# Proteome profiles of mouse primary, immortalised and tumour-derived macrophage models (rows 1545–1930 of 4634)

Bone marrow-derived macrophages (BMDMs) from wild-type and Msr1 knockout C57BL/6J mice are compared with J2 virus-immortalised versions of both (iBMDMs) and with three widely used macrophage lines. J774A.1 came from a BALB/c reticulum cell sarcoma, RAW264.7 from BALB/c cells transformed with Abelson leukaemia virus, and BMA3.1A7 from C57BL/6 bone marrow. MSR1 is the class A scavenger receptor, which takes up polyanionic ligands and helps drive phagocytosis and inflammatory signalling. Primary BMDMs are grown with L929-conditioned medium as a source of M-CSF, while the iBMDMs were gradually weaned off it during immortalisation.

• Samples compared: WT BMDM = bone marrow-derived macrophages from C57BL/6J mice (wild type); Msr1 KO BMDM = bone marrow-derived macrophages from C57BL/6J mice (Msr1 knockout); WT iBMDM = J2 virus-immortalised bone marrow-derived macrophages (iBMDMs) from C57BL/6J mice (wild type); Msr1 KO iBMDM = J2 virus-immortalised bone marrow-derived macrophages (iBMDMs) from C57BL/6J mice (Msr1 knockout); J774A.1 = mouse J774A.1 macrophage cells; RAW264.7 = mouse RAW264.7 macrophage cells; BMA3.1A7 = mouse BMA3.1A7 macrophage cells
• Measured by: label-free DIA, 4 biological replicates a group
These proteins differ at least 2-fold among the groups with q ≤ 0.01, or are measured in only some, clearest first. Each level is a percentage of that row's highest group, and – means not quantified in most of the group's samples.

gene,WT BMDM,Msr1 KO BMDM,WT iBMDM,Msr1 KO iBMDM,J774A.1,RAW264.7,BMA3.1A7
Pdxk,100,89,82,63,32,38,20
Mrps27,33,32,94,100,74,78,59
Comtd1,21,20,67,100,65,71,15
Slc8a1,83,100,64,8,–,17,–
Pak2,96,100,75,71,34,95,84
Chmp1b1/Chmp1b2,100,68,30,31,17,26,33
Qtrt1,26,25,65,50,24,68,100
Pih1d1,24,28,100,86,69,82,85
Mrps7,26,23,90,100,82,72,69
Irak2,–,29,20,13,76,100,40
Parp4,83,100,26,19,21,81,22
Ndufs6,30,17,100,35,27,42,24
Poglut3,82,100,22,37,74,91,34
Btf3l4,92,100,47,21,21,50,49
Atp6ap1,100,89,21,41,54,30,35
Apobec1,33,34,19,15,100,71,18
Fahd1,12,–,65,21,72,100,–
Tmem30a,87,100,28,18,45,38,33
Dtx3l,72,49,54,21,19,100,17
Pip4p1,90,100,20,24,22,38,19
Txndc11,100,–,2,–,–,–,–
Exosc6,29,33,81,91,100,77,63
Ssrp1,31,40,100,98,83,78,93
Asrgl1,14,24,84,42,36,55,100
Rab31,83,100,37,25,62,63,42
Etfdh,45,43,100,50,47,71,20
Chmp2a,99,100,33,36,50,57,46
Bpnt1,30,39,78,100,69,49,74
Maob,–,–,48,100,–,12,–
Camk1,87,82,75,100,25,63,39
Slc7a1,–,10,22,81,67,100,34
Slc4a2,100,100,27,25,26,40,22
Slc20a1,–,–,24,10,–,–,100
Mta1,30,30,49,65,88,72,100
Mlst8,19,–,100,97,60,77,–
Gsdmd,55,42,26,30,55,100,41
Dapk1,64,100,–,–,13,15,–
Itch,92,100,39,29,87,43,98
Ppp1r11,100,99,62,17,35,42,91
Dars1,33,35,67,100,53,56,73
Ell,15,33,41,69,100,57,61
Parp1,35,40,55,59,74,49,100
Ifi35,40,41,19,–,95,100,23
Ostc,19,26,46,62,100,52,23
Prp4k,26,23,76,100,70,45,31
Ap3b1,100,100,61,53,31,51,32
Rpe,56,70,42,44,12,92,100
Ufm1,100,83,44,24,35,33,48
Abi3,100,74,32,47,34,24,26
Cc2d1b,98,100,43,44,28,56,59
Gdi2,98,100,47,47,32,55,52
Fkbp1b,100,93,–,–,16,–,–
Pi4k2a,97,100,38,33,27,35,22
Slc2a6,30,24,25,51,100,99,43
Abhd4,88,100,–,11,27,–,–
Prep,32,35,75,100,28,52,58
Kifc1,23,29,48,61,100,57,72
Nub1,86,94,69,82,27,100,65
Myef2,32,33,83,50,100,78,80
Rbbp4/Rbbp7,33,38,69,71,100,65,73
Pals2,44,39,48,70,100,44,26
Pnpo,82,81,89,54,33,37,100
Aak1,84,100,36,23,24,24,50
Ramac,–,9,100,23,51,49,55
Tmx3,96,100,36,38,36,56,46
Smyd3,28,31,78,60,35,34,100
Stk4,97,82,56,31,56,42,100
Ppm1f,41,41,100,100,29,49,56
Rgs14,100,94,33,17,56,75,–
Yme1l1,32,30,73,100,96,47,56
Vwa8,53,56,92,100,24,78,37
Hax1,25,21,100,80,97,63,78
Trappc1,95,100,28,27,42,28,33
Myo9a/Myo9b,100,92,28,38,17,32,14
Pla2g15,100,88,38,37,57,24,20
Apbb1ip,80,100,34,32,35,41,29
Cbx6,–,–,–,9,46,–,100
Selenoh,100,98,–,–,–,11,–
Isyna1,29,34,66,80,70,74,100
Ankrd13a,100,98,26,32,29,69,15
Aldh1l2,–,–,61,13,–,100,46
Rsu1,100,91,52,44,33,45,51
Mettl26,–,15,74,61,23,100,56
Pnpt1,38,32,91,100,88,81,56
Nucb2,100,91,33,31,48,57,36
Ptpmt1,27,37,80,100,67,27,42
Rrbp1,100,94,55,56,88,46,36
Mrps26,30,27,79,100,74,76,54
Adsl,32,36,100,91,60,70,66
Zc3h15,32,41,100,78,58,61,80
Slc5a3,–,–,–,11,–,100,–
Brd2,34,27,39,59,100,54,40
Dhrs9,–,–,–,–,100,53,16
Pacs1,89,100,27,36,29,72,90
Itpripl2,–,–,12,–,100,7,–
Mboat7,100,29,4,3,7,–,14
Crot,72,100,31,36,17,41,60
Bcl7c,26,20,26,–,100,46,15
Vamp8,100,100,46,38,73,39,35
Gmip,50,52,62,52,34,30,100
Osbpl1a,100,90,34,28,21,27,–
Bcas3,75,97,100,75,20,55,48
Jun,21,31,22,35,37,12,100
Mtif2,24,23,86,100,51,45,29
Anp32b,41,41,68,64,32,63,100
Txn2,75,74,67,25,12,10,100
Git2,100,98,40,35,39,71,35
Hnrnpl,32,33,69,78,100,70,52
Sms,25,22,44,51,37,88,100
Atg7,100,93,89,92,48,63,27
Ints1,20,34,71,100,85,74,67
Rbbp7,34,43,88,99,100,75,88
Psme3,32,24,80,100,88,70,73
Ifi44l,–,–,–,–,11,100,–
Tom1l2,98,92,15,33,26,38,100
Sdha,26,29,95,89,64,100,50
Znf106,–,–,71,100,48,22,27
Adnp,31,32,79,52,86,49,100
Vamp3/Vamp2,100,97,36,38,33,38,40
Mindy2,100,94,19,25,23,27,20
Abraxas2,87,100,57,41,33,69,58
Abcf2,30,36,47,72,41,67,100
Isg20l2,–,–,79,87,100,84,19
Atg12,99,100,34,15,–,–,–
Bola1,34,24,80,46,37,100,92
Ubash3b,100,93,17,15,40,45,37
Mapk8ip3,100,91,–,–,–,8,–
Ppp2cb/Ppp2ca,45,50,90,86,90,100,32
Prkra,95,91,100,36,37,68,24
Rsrc2,19,34,31,23,20,45,100
Fis1,100,74,26,24,29,25,26
Igf2r,11,10,31,21,–,100,–
Adissp,57,66,100,48,17,45,38
Pctp,100,94,40,21,16,–,22
Nme1,47,55,35,40,24,34,100
Asf1a,–,–,66,84,68,100,14
Psmg3,37,20,96,100,51,80,42
Acacb/Acaca,20,20,88,100,41,68,76
Lmna,62,50,38,38,90,100,36
Dhrs4,68,65,78,57,100,28,49
Pola2,30,25,53,59,88,59,100
Hdhd3,11,–,38,35,59,100,–
Agfg2,87,100,46,33,17,46,80
Znf516,81,42,–,14,98,–,100
Vps29,90,100,47,57,28,38,54
Pgam1,77,81,65,52,30,100,52
Sorbs1,–,–,16,–,–,16,100
Slc38a2,–,–,24,15,18,27,100
Plcg1,–,–,100,12,–,32,–
Ints10,22,–,60,79,100,66,51
Morc2a,10,42,99,55,49,52,100
Pdk3,20,28,86,66,92,89,100
Sirt5,66,58,100,58,32,55,20
Uggt1,68,76,29,33,100,49,45
Wdr37,100,91,39,34,16,73,42
Rpl37a,32,25,62,78,100,55,25
Capza2,100,88,66,64,99,56,25
Frmd8,87,100,29,29,91,62,33
Tbc1d10b,100,92,37,32,64,67,34
Uso1,100,88,46,52,34,96,45
Palld,–,–,7,–,100,–,–
Rps8,41,47,86,100,78,89,75
Fmnl3,–,–,8,–,100,13,59
Piezo1,61,72,26,53,100,37,23
Cox6b1,100,73,52,42,42,49,20
Cyc1,42,47,79,69,100,83,33
Nop10,19,17,70,82,100,56,61
Sf3a3,38,36,67,77,100,67,72
Dcaf8,41,26,100,83,50,75,40
Stam,100,98,57,34,18,60,25
Brd1,33,22,18,23,100,20,58
Nap1l1,34,39,67,99,47,66,100
Stmn1,98,91,81,27,52,50,100
Nit2,36,36,85,78,92,100,33
Osbpl9,96,100,51,45,30,47,26
Arhgap1,100,91,88,53,32,60,61
Rae1,27,29,100,97,86,73,94
Rab1b,87,100,36,37,37,40,47
Q91WD4,100,–,–,9,–,–,–
Ptpre,86,100,24,22,46,23,31
Arl8a/Arl8b,86,90,80,100,51,64,22
Sde2,19,28,29,45,37,28,100
Orc6,–,–,39,100,99,13,69
Mtch1,51,67,16,56,100,27,28
Rab21,100,96,32,53,38,55,37
LRWD1,24,20,73,100,89,83,59
Hk2,30,35,100,98,55,74,79
Sting1,46,32,62,61,100,25,100
Hddc2,27,26,100,44,22,81,35
Acot11,100,68,–,–,15,5,–
Uqcr10,27,23,54,50,100,46,22
Uap1,–,–,12,27,37,40,100
Stk17b,59,78,–,51,83,13,100
Rack1,32,34,85,100,90,62,64
Gsk3b,86,100,53,64,24,63,40
Snx6,100,85,33,31,75,71,69
Dbnl,99,100,63,40,37,81,44
Pdcd6ip,92,100,43,51,38,48,58
Eif4a3,33,36,76,91,100,58,82
Eif3k,46,52,81,100,64,70,29
Tor1b,47,38,18,25,100,30,17
Arf2,100,89,–,–,–,10,–
Tars1,35,38,83,76,82,100,86
Gemin5,26,40,78,100,35,29,58
Snx17,70,83,27,31,100,45,33
Gspt1,35,40,88,100,42,83,84
Aco1,71,72,100,83,26,71,51
Retreg1,–,60,17,32,100,9,45
Ip6k1,100,–,57,36,5,38,–
Ppm1a,89,100,30,33,30,39,33
Zc3h11a,27,28,60,95,94,57,100
Dnph1,33,27,80,67,74,73,100
Dse,65,50,11,25,100,–,–
Rpap3,21,31,53,58,58,61,100
Lin7b/Lin7c/Lin7a,100,99,33,44,48,28,–
Usp14,34,36,83,100,51,88,76
Dennd1a,100,94,22,11,26,27,36
Timm13,17,7,100,71,43,50,29
Reps1,100,87,64,46,24,58,100
Dpysl2,100,96,35,41,51,53,55
Rbms3/Rbms1,100,89,17,34,44,33,31
Setd7,46,–,52,10,17,100,21
Pdcd10,100,90,41,37,35,42,53
Anks1a,76,100,27,24,29,43,46
Atp4a/Atp1a3/Atp1a1,33,33,58,100,98,84,34
Stxbp3,100,88,38,27,64,58,36
Fbxo38,15,–,60,63,90,59,100
Ap2a2,100,100,31,41,51,43,22
Dhx36,31,38,97,100,95,53,53
Mapkapk3,100,97,98,65,24,–,71
Exoc2,86,100,27,36,31,27,36
Mrpl11,45,27,90,100,84,64,53
Nup54,37,35,83,100,97,78,78
Clpp,33,32,100,96,60,67,66
Gne,32,50,37,100,17,33,82
Nptn,100,94,42,41,54,47,36
Nudt14,26,40,28,14,23,47,100
Arl8b,93,100,47,48,33,36,28
Smarca5,33,35,58,79,100,51,68
Cln5,100,97,14,25,19,35,–
Eif5a,55,57,63,56,34,56,100
Mars1,41,44,83,65,40,100,60
Elob,100,100,65,40,51,37,95
Ifrd1,–,–,39,21,28,39,100
Wdr55,–,–,100,87,32,52,61
Samd9l,100,60,–,–,11,72,73
Fhod1,78,100,23,38,84,47,68
Pon2,69,100,28,22,44,29,19
Incenp,20,16,28,59,100,18,47
Pgls,100,88,70,44,27,83,46
Ipo8,17,22,60,85,100,74,45
Mrpl58,37,33,90,100,82,72,44
Adk,44,59,100,65,25,91,81
Siae,100,100,17,15,27,–,9
Cyb5r3,89,82,35,42,100,49,31
Pclaf,19,21,10,46,100,16,33
Ltv1,17,31,84,75,44,100,77
Fgd4,100,79,17,26,17,37,35
Cxcr4,35,–,100,7,56,–,–
Dnajc19,41,31,44,14,100,38,27
Ptges2,61,22,70,100,72,53,21
Exoc7,96,100,28,33,42,48,39
Ecsit,19,31,95,100,72,72,46
Srsf2,92,100,40,33,27,42,94
Mrps24,22,22,86,100,88,69,55
Wdr18,30,42,75,100,78,47,73
Srd5a3,29,100,5,–,–,4,48
Mnat1,–,–,73,54,26,63,100
Peds1,12,–,16,24,100,12,–
Cc2d1a,100,90,38,35,26,53,36
Fes,91,100,20,27,47,64,36
Cybb,100,91,28,26,28,92,20
Fyco1,99,100,16,23,23,36,–
Rpl29,78,50,22,23,29,23,100
Pkm,33,35,39,33,39,100,38
Sumf1,58,71,29,42,100,33,34
Heatr5a,81,100,20,27,29,52,32
Rap2b/Rap2a/Rap2c,100,91,50,48,71,32,24
Znf593,22,27,39,48,45,23,100
Chchd1,19,19,98,93,100,86,23
Commd9,100,93,60,28,22,35,73
Trim25,70,61,64,92,57,100,30
Selenbp1,47,56,72,13,–,100,95
Luc7l3,30,29,79,77,100,84,53
Ndufv1,40,31,100,87,73,97,34
Dvl2,18,34,62,34,28,47,100
Uchl5,35,41,74,100,96,73,67
Chchd6,20,22,100,94,67,58,43
Rnf213,73,66,82,15,68,100,65
Hnrnpa1,38,39,36,78,100,50,76
Chlsn,31,35,68,90,31,33,100
Vps33b,78,100,71,61,25,55,64
Ccdc88a,83,100,41,63,42,80,24
Slx9,28,27,44,87,63,44,100
Pgrmc2,56,57,55,32,100,59,30
Trmt2a,28,31,79,100,56,70,54
Park7,67,68,100,91,36,86,95
Cadm1,31,27,56,100,77,100,–
Ube2n,100,91,62,50,36,63,69
P3h1,12,–,78,100,55,75,47
Arpin,26,–,–,26,17,100,–
Rnf114,63,44,82,31,100,67,64
Denr,56,64,54,51,28,66,100
Card11,–,–,100,–,–,–,13
Pitpnc1,100,–,9,15,9,–,–
Hmmr,–,–,36,100,83,17,58
Card19,87,100,14,23,88,30,51
Riox1,27,30,58,100,74,85,64
Sec24a,95,100,60,65,32,83,38
Znf428,–,–,100,42,40,16,–
Mrps21,34,32,94,100,93,80,59
Me2,34,34,38,78,74,100,69
Zwilch,15,36,99,100,67,66,88
Snx9,98,100,29,37,37,70,32
Ctnnbl1,26,31,65,63,92,63,100
Ldah,100,87,57,68,58,29,60
Fam107b,29,11,11,53,14,–,100
Aarsd1,29,34,47,67,77,100,34
Cct6b,–,54,29,29,22,26,100
Ndufb10,46,41,100,78,94,80,31
Erc1,33,46,18,22,30,61,100
Rfc3,33,33,79,84,100,70,94
Myom3,96,100,16,15,–,27,48
Rassf5,–,–,20,19,72,9,100
Cbx8,16,24,55,44,79,100,98
Supt6h,37,39,78,87,100,77,84
Tusc1,100,84,52,11,–,–,–
Tmem106b,100,98,41,55,78,45,26
Endog,18,26,45,98,44,21,100
Zzef1,87,100,60,56,25,62,32
Pilra,–,12,–,–,100,–,59
Snx1,98,100,50,47,42,52,36
Thoc7,26,20,86,98,100,38,54
Akr1b1,37,37,84,100,68,84,37
Lhfpl2,–,12,36,100,–,–,–
Brd7,–,19,51,48,100,47,61
Pdia6,68,74,35,48,100,63,59
Ndufs3,34,29,100,71,70,73,37
Traf3ip3,62,43,20,38,38,16,100
Vps13c,55,68,50,33,82,100,36
Letmd1,100,67,70,57,48,15,72
Atp1a1,46,47,56,83,100,93,33
Dnajb11,90,100,33,50,56,56,53
Mrps11,29,35,96,100,86,69,62
Csad,100,75,20,11,–,27,45
Cebpa,69,100,36,54,–,10,–
Clcn5,100,74,20,19,41,22,–
Bloc1s3,82,100,44,24,20,41,36
Nasp,31,34,76,50,46,71,100
Nab1,35,–,30,13,31,90,100
Ddb1,32,32,86,100,100,74,63
Washc1,100,89,41,37,33,37,47
Pop4,26,30,95,85,69,63,100
Cdc73,35,37,66,100,98,49,84
Ptpn1,77,77,51,45,100,29,32
Banf1,83,56,50,26,19,37,100
Ddx5,34,37,56,78,100,57,69
Romo1,17,39,50,61,100,25,11
Ppt2,97,100,27,38,44,22,–
P4ha1,27,27,34,39,48,100,22
Glo1,45,44,47,35,85,100,36
Rbm42,81,76,37,30,42,36,100
Coro7,100,93,42,31,45,60,41
Mars2,–,18,70,100,38,56,71
Stx4,100,94,54,57,53,73,24
Borcs5,100,79,47,10,81,32,36
Sars1,34,41,64,31,46,100,72
Nfkbib,84,100,80,79,27,33,88
Raver1,31,37,68,55,84,77,100
Uqcc2,25,34,87,95,60,60,100
Guf1,–,–,80,100,19,54,26
Nudc,37,38,77,70,59,67,100
Igsf6,100,73,23,24,87,77,–
Slc27a4,100,94,35,36,95,42,32
Naa10,37,31,61,50,100,99,85
Tbl3,15,11,68,100,75,38,82
Lmf2,84,87,23,27,100,46,81
Mogs,34,34,51,72,100,70,72
Kif20b,–,–,46,100,75,15,84
Nubp1,22,22,78,69,54,100,33
Acadl,81,73,61,40,100,65,30
Rfk,24,33,34,63,100,66,20
Sntb2,87,100,29,32,54,54,41
Rnaseh2b,48,59,100,97,29,52,92
Ide,27,39,45,100,21,35,39
Tacc1,100,99,39,34,52,43,32